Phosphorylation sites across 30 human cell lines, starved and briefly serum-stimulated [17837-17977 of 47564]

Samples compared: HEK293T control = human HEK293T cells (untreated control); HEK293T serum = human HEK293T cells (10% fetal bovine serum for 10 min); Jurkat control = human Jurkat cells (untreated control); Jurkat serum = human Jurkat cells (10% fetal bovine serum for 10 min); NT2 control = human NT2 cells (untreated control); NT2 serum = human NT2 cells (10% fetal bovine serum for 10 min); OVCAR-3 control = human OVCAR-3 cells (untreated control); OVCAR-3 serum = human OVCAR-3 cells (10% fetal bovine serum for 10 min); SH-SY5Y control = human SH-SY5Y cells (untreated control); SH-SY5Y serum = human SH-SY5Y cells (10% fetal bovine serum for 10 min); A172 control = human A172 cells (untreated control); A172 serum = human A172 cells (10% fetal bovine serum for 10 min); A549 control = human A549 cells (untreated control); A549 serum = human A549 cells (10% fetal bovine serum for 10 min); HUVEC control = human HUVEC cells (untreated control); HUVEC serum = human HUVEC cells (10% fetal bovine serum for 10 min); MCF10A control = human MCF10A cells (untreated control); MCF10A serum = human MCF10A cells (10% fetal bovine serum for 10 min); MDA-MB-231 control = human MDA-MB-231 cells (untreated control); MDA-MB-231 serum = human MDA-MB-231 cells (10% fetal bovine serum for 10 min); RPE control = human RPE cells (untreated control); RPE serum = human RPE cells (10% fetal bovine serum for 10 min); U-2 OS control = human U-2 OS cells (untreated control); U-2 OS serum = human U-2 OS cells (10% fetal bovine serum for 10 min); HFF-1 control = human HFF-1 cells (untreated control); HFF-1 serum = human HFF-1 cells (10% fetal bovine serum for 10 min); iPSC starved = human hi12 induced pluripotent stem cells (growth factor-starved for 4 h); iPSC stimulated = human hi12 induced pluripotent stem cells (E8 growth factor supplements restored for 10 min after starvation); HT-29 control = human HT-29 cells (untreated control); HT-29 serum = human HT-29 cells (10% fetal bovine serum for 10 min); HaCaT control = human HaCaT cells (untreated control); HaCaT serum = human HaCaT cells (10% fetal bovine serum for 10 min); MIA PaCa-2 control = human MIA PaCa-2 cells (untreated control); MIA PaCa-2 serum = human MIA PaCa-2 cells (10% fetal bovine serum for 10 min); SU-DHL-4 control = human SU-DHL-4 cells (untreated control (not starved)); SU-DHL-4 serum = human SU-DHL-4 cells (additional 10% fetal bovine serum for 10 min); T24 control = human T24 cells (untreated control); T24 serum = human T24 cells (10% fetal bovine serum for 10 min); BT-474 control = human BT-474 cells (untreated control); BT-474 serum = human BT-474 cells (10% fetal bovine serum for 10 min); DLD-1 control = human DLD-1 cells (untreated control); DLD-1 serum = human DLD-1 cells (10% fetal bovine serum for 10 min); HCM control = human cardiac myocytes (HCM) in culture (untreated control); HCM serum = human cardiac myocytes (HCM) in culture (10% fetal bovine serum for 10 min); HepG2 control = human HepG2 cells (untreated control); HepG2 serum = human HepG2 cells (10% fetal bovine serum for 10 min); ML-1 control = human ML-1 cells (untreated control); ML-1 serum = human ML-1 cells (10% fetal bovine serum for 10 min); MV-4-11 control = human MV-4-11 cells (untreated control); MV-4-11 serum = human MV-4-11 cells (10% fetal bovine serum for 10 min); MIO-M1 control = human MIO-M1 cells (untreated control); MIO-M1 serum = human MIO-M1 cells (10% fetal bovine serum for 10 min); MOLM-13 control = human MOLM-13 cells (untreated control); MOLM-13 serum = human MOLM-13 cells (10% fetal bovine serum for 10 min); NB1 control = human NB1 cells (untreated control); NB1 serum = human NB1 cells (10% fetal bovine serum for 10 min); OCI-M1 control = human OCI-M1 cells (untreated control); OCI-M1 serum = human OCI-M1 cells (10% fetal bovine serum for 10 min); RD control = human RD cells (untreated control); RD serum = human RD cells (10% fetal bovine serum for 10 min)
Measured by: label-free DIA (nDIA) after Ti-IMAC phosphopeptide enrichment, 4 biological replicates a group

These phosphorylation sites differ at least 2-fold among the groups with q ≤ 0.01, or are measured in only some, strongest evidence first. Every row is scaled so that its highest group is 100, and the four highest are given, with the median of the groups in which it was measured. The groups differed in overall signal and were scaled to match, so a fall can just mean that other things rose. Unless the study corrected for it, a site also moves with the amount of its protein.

symbol,residue,accession,levels
TICRR,T1307,Q7Z2Z1,"HEK293T control (100), NT2 control (97), HEK293T serum (74), NT2 serum (70), median of 44 (20)"
ATXN2,S624,Q99700,"HCM control (100), HFF-1 control (93), HUVEC control (91), HepG2 control (91), median of 60 (42)"
MARK2,S514,Q7KZI7,"BT-474 serum (100), HT-29 serum (98), BT-474 control (96), HaCaT control (83), median of 28 (23)"
TPI1,S21,P60174,"MCF10A control (100), MCF10A serum (83), ML-1 serum (70), ML-1 control (68), median of 60 (13)"
ANKRD34A,S291,Q69YU3,"NB1 serum (100), NB1 control (77), HFF-1 control (46), A172 serum (43), median of 22 (23)"
PDZD7,S436,Q9H5P4,"MV-4-11 control (100), MV-4-11 serum (85), MOLM-13 serum (68), MOLM-13 control (62), median of 20 (11)"
AFF4,S222,Q9UHB7,"HaCaT control (100), SU-DHL-4 serum (92), SU-DHL-4 control (80), HaCaT serum (75), median of 60 (26)"
NR2C2,T352,P49116,"A172 serum (100), A172 control (94), NB1 serum (93), NB1 control (86), median of 60 (30)"
PHLDB2,T404,Q86SQ0,"RPE control (100), RD serum (94), HCM control (86), HCM serum (84), median of 46 (39)"
BICD2,S823,Q8TD16,"HaCaT control (100), HaCaT serum (77), HUVEC serum (22), T24 serum (20), median of 32 (6)"
MVP,S867,Q14764,"HFF-1 control (100), HUVEC control (97), HUVEC serum (96), HFF-1 serum (86), median of 26 (20)"
AKAP8,S644,O43823,"HUVEC serum (100), HUVEC control (93), RD serum (31), RD control (24), median of 42 (11)"
PCNX1,S692,Q96RV3,"SU-DHL-4 control (100), ML-1 serum (86), MCF10A serum (82), MCF10A control (76), median of 52 (19)"
CEP135,S1125,Q66GS9,"SH-SY5Y control (100), SH-SY5Y serum (79), MIO-M1 serum (57), T24 serum (37), median of 20 (18)"
ARK2N,S66,Q96B23,"HaCaT serum (100), MCF10A control (80), SU-DHL-4 serum (76), U-2 OS serum (72), median of 60 (31)"
SLC38A3,S54,Q99624,"HepG2 serum (100), HepG2 control (42), MIO-M1 serum (12), MIO-M1 control (10), median of 18 (3)"
CLIP2,S294,Q9UDT6,"MIO-M1 control (100), A549 control (64), A549 serum (57), A172 control (56), median of 58 (24)"
DNAAF2,T650,Q9NVR5,"SH-SY5Y control (100), SH-SY5Y serum (59), ML-1 control (43), iPSC starved (42), median of 52 (12)"
MCRIP2,S78,Q9BUT9,"ML-1 serum (100), OVCAR-3 serum (98), T24 serum (84), MCF10A serum (70), median of 26 (16)"
RRM1,T751,P23921,"SH-SY5Y serum (100), SH-SY5Y control (92), iPSC stimulated (84), iPSC starved (68), median of 34 (12)"
CDCA5,S181,Q96FF9,"MV-4-11 serum (100), OCI-M1 control (98), BT-474 control (82), MV-4-11 control (77), median of 40 (23)"
GBF1,S663,Q92538,"RPE control (100), RPE serum (81), A549 control (71), U-2 OS control (68), median of 60 (27)"
MYSM1,S267,Q5VVJ2,"MV-4-11 control (100), MV-4-11 serum (99), NT2 serum (93), HEK293T serum (71), median of 24 (29)"
ASCC3,S142,Q8N3C0,"OCI-M1 serum (100), OCI-M1 control (83), SU-DHL-4 control (73), SU-DHL-4 serum (69), median of 14 (19)"
IBTK,S1045,Q9P2D0,"A549 control (100), A549 serum (98), MCF10A serum (57), MIA PaCa-2 serum (55), median of 60 (25)"
EHD1,S456,Q9H4M9,"MDA-MB-231 serum (100), MDA-MB-231 control (68), A172 serum (45), HaCaT serum (43), median of 60 (18)"
DCAF5,T500,Q96JK2,"RPE serum (100), BT-474 serum (100), ML-1 serum (92), MV-4-11 serum (69), median of 42 (21)"
ARHGAP18,T158,Q8N392,"HepG2 serum (100), T24 control (92), HepG2 control (82), T24 serum (74), median of 38 (25)"
TJP2,S961,Q9UDY2,"iPSC stimulated (100), NT2 serum (95), iPSC starved (62), NT2 control (45), median of 30 (7)"
SCRIB,T749,Q14160,"MDA-MB-231 serum (100), U-2 OS serum (98), U-2 OS control (92), MOLM-13 control (90), median of 36 (33)"
IFT43,S78,Q96FT9,"OVCAR-3 serum (100), HCM serum (99), MIO-M1 serum (87), MIA PaCa-2 serum (87), median of 56 (31)"
CDK2,Y15,P24941,"NT2 control (100), Jurkat serum (98), NT2 serum (91), Jurkat control (90), median of 60 (40)"
APC,S2307,P25054,"A549 serum (100), NB1 control (71), HaCaT control (57), RD control (48), median of 28 (24)"
MPZL1,S210,O95297,"MCF10A serum (100), MCF10A control (62), NB1 control (43), NB1 serum (42), median of 58 (17)"
KLRG2,S215,A4D1S0,"OVCAR-3 serum (100), NT2 serum (49), BT-474 serum (42), BT-474 control (33), median of 18 (4)"
KMT2C,S4263,Q8NEZ4,"SU-DHL-4 control (100), SU-DHL-4 serum (72), SH-SY5Y control (51), BT-474 control (49), median of 26 (26)"
CC2D1A,S208,Q6P1N0,"BT-474 control (100), BT-474 serum (97), HaCaT control (96), HaCaT serum (88), median of 44 (32)"
MACC1,S94,Q6ZN28,"OCI-M1 serum (100), OVCAR-3 serum (99), OVCAR-3 control (92), OCI-M1 control (90), median of 12 (5)"
DCAF11,S11,Q8TEB1,"BT-474 serum (100), BT-474 control (91), HT-29 serum (44), OVCAR-3 control (41), median of 40 (14)"
SRSF4,S456,Q08170,"HUVEC control (100), HUVEC serum (80), SU-DHL-4 control (68), SU-DHL-4 serum (57), median of 48 (20)"
ZNF512B,S686,Q96KM6,"BT-474 serum (100), BT-474 control (97), HepG2 control (60), OCI-M1 control (48), median of 30 (8)"
CIAPIN1,S272,Q6FI81,"ML-1 control (100), RD control (58), ML-1 serum (55), NT2 serum (48), median of 30 (12)"
CASK,T182,O14936,"ML-1 control (100), ML-1 serum (76), HCM serum (72), HCM control (65), median of 20 (10)"
APBB1IP,S531,Q7Z5R6,"HFF-1 control (100), MV-4-11 control (61), MV-4-11 serum (51), MOLM-13 control (40), median of 14 (23)"
RBMX,S326,P38159,"SU-DHL-4 control (100), SU-DHL-4 serum (95), SH-SY5Y control (87), SH-SY5Y serum (80), median of 56 (39)"
SAMD1,S425,Q6SPF0,"OCI-M1 serum (100), NB1 control (85), OCI-M1 control (77), NB1 serum (57), median of 60 (12)"
TTF2,S368,Q9UNY4,"MV-4-11 serum (100), MOLM-13 serum (97), Jurkat serum (92), MV-4-11 control (90), median of 58 (22)"
LRP4,S1768,O75096,"ML-1 control (100), ML-1 serum (50), NT2 serum (27), NT2 control (21), median of 10 (7)"
ARHGEF35,S445,A5YM69,"iPSC stimulated (100), iPSC starved (92), DLD-1 control (82), BT-474 control (75), median of 22 (12)"
ICE1,S1712,Q9Y2F5,"MIO-M1 control (100), HT-29 control (99), HT-29 serum (84), Jurkat control (74), median of 58 (28)"
PLXNA4,S1630,Q9HCM2,"HUVEC control (100), HUVEC serum (95), HaCaT control (48), HaCaT serum (45), median of 22 (6)"
POLR1F,S316,Q3B726,"ML-1 serum (100), MOLM-13 control (91), MOLM-13 serum (90), MIA PaCa-2 serum (80), median of 60 (39)"
PREX1,S1182,Q8TCU6,"BT-474 serum (100), BT-474 control (63), MV-4-11 serum (46), MV-4-11 control (45), median of 10 (14)"
DHX36,S963,Q9H2U1,"SU-DHL-4 control (100), NT2 serum (95), SU-DHL-4 serum (89), RD serum (75), median of 34 (14)"
SPEN,S847,Q96T58,"SU-DHL-4 control (100), SU-DHL-4 serum (81), HEK293T control (55), HEK293T serum (48), median of 60 (17)"
TNS1,S1347,Q9HBL0,"HCM serum (100), HCM control (99), HFF-1 control (74), HFF-1 serum (68), median of 32 (21)"
IFITM2,Y19,Q01629,"HCM control (100), MCF10A serum (97), HCM serum (89), MCF10A control (61), median of 28 (20)"
KCNK2,S366,O95069,"RPE control (100), RPE serum (93), HCM control (33), HCM serum (30), median of 14 (16)"
SETD5,S1260,Q9C0A6,"SH-SY5Y control (100), SH-SY5Y serum (100), NB1 serum (99), NB1 control (88), median of 50 (29)"
PRR12,S1135,Q9ULL5,"HT-29 serum (100), HT-29 control (92), MV-4-11 serum (85), MV-4-11 control (79), median of 60 (26)"
CGN,S165,Q9P2M7,"iPSC starved (100), iPSC stimulated (98), OVCAR-3 control (49), NT2 control (47), median of 34 (17)"
CENPC,S225,Q03188,"SU-DHL-4 serum (100), SU-DHL-4 control (69), Jurkat control (45), MIA PaCa-2 control (41), median of 60 (10)"
UIMC1,S705,Q96RL1,"iPSC starved (100), iPSC stimulated (60), T24 control (48), HaCaT control (43), median of 30 (18)"
HSPBP1,S351,Q9NZL4,"A172 control (100), A172 serum (87), HepG2 control (73), HepG2 serum (71), median of 60 (31)"
PRR16,S91,Q569H4,"RPE control (100), RPE serum (55), MIO-M1 serum (54), MIO-M1 control (50), median of 16 (19)"
LIMD1,S424,Q9UGP4,"RPE serum (100), HFF-1 serum (89), A549 serum (73), HCM serum (65), median of 58 (23)"
LMCD1,S254,Q9NZU5,"OVCAR-3 serum (100), OVCAR-3 control (88), HFF-1 control (74), U-2 OS control (69), median of 30 (13)"
BBX,S159,Q8WY36,"T24 serum (100), HCM serum (76), U-2 OS serum (67), OVCAR-3 serum (66), median of 60 (20)"
TBC1D10B,S687,Q4KMP7,"RPE serum (100), RPE control (93), MIO-M1 serum (93), MCF10A control (87), median of 60 (35)"
TAB1,S7,Q15750,"MIO-M1 serum (100), iPSC stimulated (97), iPSC starved (94), ML-1 serum (93), median of 60 (31)"
ZNF275,S91,Q9NSD4,"Jurkat control (100), Jurkat serum (89), MV-4-11 control (80), MV-4-11 serum (74), median of 36 (19)"
HMGB2,S100,P26583,"SU-DHL-4 control (100), OCI-M1 control (74), OCI-M1 serum (71), MOLM-13 control (68), median of 26 (13)"
CNOT4,S324,O95628,"DLD-1 control (100), HUVEC control (70), iPSC starved (65), DLD-1 serum (63), median of 60 (24)"
NMT1,S47,P30419,"HaCaT control (100), HaCaT serum (96), NT2 control (81), HEK293T control (79), median of 60 (10)"
TMPO,S310,P42166,"T24 serum (100), A549 serum (94), HCM serum (93), OVCAR-3 serum (88), median of 60 (37)"
MAP3K4,S431,Q9Y6R4,"MCF10A control (100), MCF10A serum (90), HepG2 serum (87), HepG2 control (82), median of 60 (28)"
ADD1,S12,P35611,"HCM serum (100), HFF-1 serum (62), MV-4-11 serum (40), RPE serum (38), median of 60 (13)"
GPBP1,S381,Q86WP2,"A172 serum (100), iPSC stimulated (95), iPSC starved (80), A172 control (77), median of 58 (30)"
MAML3,T617,Q96JK9,"NB1 control (100), NB1 serum (73), SH-SY5Y control (66), SH-SY5Y serum (43), median of 22 (15)"
PELP1,S1033,Q8IZL8,"iPSC starved (100), iPSC stimulated (97), HepG2 control (83), HaCaT serum (80), median of 60 (29)"
PHF2,S474,O75151,"NB1 serum (100), HaCaT control (98), MIA PaCa-2 control (95), HUVEC serum (93), median of 60 (40)"
SEC16A,S314,O15027,"BT-474 serum (100), BT-474 control (96), A172 serum (63), OVCAR-3 control (54), median of 60 (28)"
TP53BP1,S1678,Q12888,"NT2 control (100), NT2 serum (93), MIO-M1 control (88), NB1 serum (85), median of 58 (47)"
IRF2BP2,S360,Q7Z5L9,"HepG2 serum (100), HepG2 control (96), MV-4-11 serum (94), MV-4-11 control (93), median of 60 (36)"
RAI1,S1122,Q7Z5J4,"MDA-MB-231 control (100), MDA-MB-231 serum (93), A549 control (91), MV-4-11 serum (89), median of 32 (54)"
ATF2,T69,P15336,"U-2 OS serum (100), A172 serum (74), T24 serum (71), NB1 serum (69), median of 52 (30)"
CDC16,T581,Q13042,"DLD-1 serum (100), DLD-1 control (77), OCI-M1 control (72), OCI-M1 serum (71), median of 58 (33)"
BCL11A,S88,Q9H165,"Jurkat serum (100), Jurkat control (89), SU-DHL-4 serum (83), SU-DHL-4 control (79), median of 16 (20)"
KMT2D,S2309,O14686,"SH-SY5Y serum (100), OCI-M1 serum (80), Jurkat serum (74), SU-DHL-4 serum (71), median of 46 (34)"
PAXBP1,T242,Q9Y5B6,"SU-DHL-4 serum (100), Jurkat control (79), Jurkat serum (68), OCI-M1 control (55), median of 30 (19)"
TNS1,Y1358,Q9HBL0,"RPE serum (100), HFF-1 serum (91), RPE control (86), HFF-1 control (77), median of 28 (15)"
TNS3,S1335,Q68CZ2,"HaCaT control (100), HaCaT serum (66), HepG2 serum (43), RPE serum (37), median of 38 (13)"
MINDY2,S587,Q8NBR6,"OVCAR-3 control (100), HFF-1 control (95), OVCAR-3 serum (82), HCM control (74), median of 50 (22)"
TULP4,S577,Q9NRJ4,"NB1 control (100), MIO-M1 control (68), RPE control (64), HUVEC control (36), median of 32 (7)"
NCOR2,S1539,Q9Y618,"BT-474 control (100), BT-474 serum (87), RPE control (84), ML-1 control (80), median of 60 (36)"
TSC22D4,T211,Q9Y3Q8,"MIO-M1 control (100), ML-1 control (63), HFF-1 control (58), NB1 control (45), median of 60 (17)"
DBP,S86,Q10586,"MIA PaCa-2 serum (100), U-2 OS serum (93), U-2 OS control (89), HaCaT serum (88), median of 58 (21)"
ARHGEF5,S474,Q12774,"iPSC stimulated (100), iPSC starved (98), OVCAR-3 serum (72), OVCAR-3 control (71), median of 22 (9)"
ZC3H4,S1104,Q9UPT8,"Jurkat serum (100), Jurkat control (82), SH-SY5Y serum (71), SU-DHL-4 control (70), median of 50 (39)"
RPS3A,S263,P61247,"MIA PaCa-2 serum (100), Jurkat control (99), HUVEC serum (88), MIA PaCa-2 control (88), median of 60 (44)"
HMGXB4,S512,Q9UGU5,"SH-SY5Y control (100), SU-DHL-4 control (85), SH-SY5Y serum (80), NT2 control (76), median of 60 (40)"
RASSF2,T137,P50749,"SU-DHL-4 control (100), SU-DHL-4 serum (76), OCI-M1 control (63), OCI-M1 serum (55), median of 18 (26)"
SRRM2,S864,Q9UQ35,"HepG2 control (100), HepG2 serum (84), NT2 control (81), RD control (75), median of 52 (23)"
CCNE1,S387,P24864,"HepG2 control (100), ML-1 serum (98), ML-1 control (94), HUVEC serum (90), median of 60 (37)"
BCR,S122,P11274,"HUVEC serum (100), HUVEC control (92), Jurkat serum (91), Jurkat control (79), median of 60 (23)"
ZFP36L2,T238,P47974,"MCF10A serum (100), HCM control (67), MCF10A control (65), HCM serum (64), median of 32 (12)"
CENPF,S3023,P49454,"NB1 control (100), SH-SY5Y control (96), SH-SY5Y serum (89), NB1 serum (85), median of 58 (48)"
HSPB8,S24,Q9UJY1,"ML-1 control (100), ML-1 serum (97), MIO-M1 control (84), MIO-M1 serum (59), median of 26 (15)"
MTRR,S171,Q9UBK8,"MOLM-13 control (100), MOLM-13 serum (98), MDA-MB-231 control (91), MDA-MB-231 serum (84), median of 44 (17)"
HMGXB4,S502,Q9UGU5,"SH-SY5Y control (100), SU-DHL-4 control (85), SH-SY5Y serum (77), NT2 control (76), median of 60 (38)"
PCYT1A,S343,P49585,"HaCaT control (100), HaCaT serum (97), ML-1 control (82), MIA PaCa-2 control (78), median of 60 (37)"
DENND4C,S1099,Q5VZ89,"HT-29 control (100), HT-29 serum (86), DLD-1 control (79), HCM control (70), median of 60 (15)"
PARN,S628,O95453,"SU-DHL-4 serum (100), A549 control (66), A549 serum (61), Jurkat serum (58), median of 60 (19)"
AMPD3,S85,Q01432,"DLD-1 control (100), HT-29 control (55), HT-29 serum (48), HaCaT control (41), median of 26 (10)"
MYBBP1A,S1186,Q9BQG0,"OCI-M1 control (100), OCI-M1 serum (99), MOLM-13 control (99), MOLM-13 serum (98), median of 58 (22)"
SRRM2,S890,Q9UQ35,"SU-DHL-4 serum (100), SU-DHL-4 control (79), Jurkat control (70), NT2 control (66), median of 20 (34)"
UBN2,S1123,Q6ZU65,"HepG2 control (100), SH-SY5Y control (91), HepG2 serum (88), SH-SY5Y serum (75), median of 60 (25)"
CTDSPL2,S104,Q05D32,"T24 serum (100), NT2 control (64), U-2 OS serum (63), SU-DHL-4 serum (61), median of 60 (32)"
PHLPP1,S335,O60346,"MV-4-11 serum (100), A549 serum (82), HepG2 control (68), MIO-M1 control (67), median of 34 (15)"
CLK3,S51,P49761,"NT2 control (100), Jurkat control (98), RD control (97), HEK293T control (80), median of 58 (23)"
CLK3,S49,P49761,"NT2 control (100), Jurkat control (98), RD control (97), HEK293T control (80), median of 58 (23)"
BCAR1,Y128,P56945,"HUVEC control (100), HUVEC serum (98), MCF10A serum (93), T24 control (92), median of 50 (35)"
NCOR1,Y2017,O75376,"MOLM-13 control (100), MCF10A control (78), NB1 serum (78), MOLM-13 serum (78), median of 26 (28)"
BANP,S145,Q8N9N5,"SU-DHL-4 control (100), SU-DHL-4 serum (62), HepG2 control (54), HepG2 serum (39), median of 28 (17)"
AHNAK2,S1975,Q8IVF2,"HCM control (100), HCM serum (31), HaCaT control (22), RPE control (15), median of 26 (5)"
NES,S713,P48681,"RD serum (100), RD control (94), HFF-1 control (49), A172 control (47), median of 24 (23)"
CDK17,S137,Q00537,"HUVEC control (100), HUVEC serum (83), HCM serum (60), RPE serum (57), median of 60 (15)"
DNAJC5,S15,Q9H3Z4,"HepG2 serum (100), HepG2 control (85), HFF-1 control (55), HFF-1 serum (54), median of 52 (20)"
LCA5,S547,Q86VQ0,"OCI-M1 serum (100), OCI-M1 control (93), RPE control (54), SH-SY5Y control (40), median of 46 (9)"
DDX5,S402,P17844,"HEK293T control (100), HEK293T serum (82), MOLM-13 serum (79), MOLM-13 control (72), median of 40 (26)"
UTRN,S2052,P46939,"HCM control (100), HepG2 serum (93), HepG2 control (87), HCM serum (58), median of 18 (9)"
ZMYND8,S1124,Q9ULU4,"HaCaT serum (100), MV-4-11 control (85), MV-4-11 serum (77), NT2 control (71), median of 34 (12)"
LGALS1,S8,P09382,"HUVEC control (100), HFF-1 control (75), HUVEC serum (64), HFF-1 serum (47), median of 22 (19)"
MAP3K6,S957,O95382,"MIO-M1 serum (100), MIO-M1 control (96), MCF10A control (95), T24 control (59), median of 46 (18)"
UTP6,S286,Q9NYH9,"SU-DHL-4 serum (100), OCI-M1 control (74), OCI-M1 serum (71), MOLM-13 control (68), median of 26 (10)"
TRAPPC8,S971,Q9Y2L5,"MIA PaCa-2 serum (100), MOLM-13 control (89), MIA PaCa-2 control (88), MOLM-13 serum (84), median of 60 (25)"
ZNF264,S155,O43296,"MV-4-11 control (100), MV-4-11 serum (85), Jurkat serum (58), RD serum (53), median of 44 (12)"
NSD1,T2462,Q96L73,"iPSC stimulated (100), iPSC starved (91), HEK293T serum (34), HEK293T control (28), median of 36 (10)"
PCBD1,S9,P61457,"HepG2 serum (100), HepG2 control (78), DLD-1 control (55), DLD-1 serum (55), median of 34 (13)"
TRMT1L,T26,Q7Z2T5,"RD control (100), RD serum (85), NB1 control (76), NB1 serum (73), median of 60 (26)"
CAAP1,S89,Q9H8G2,"T24 serum (100), MCF10A control (88), OVCAR-3 serum (73), MCF10A serum (65), median of 58 (20)"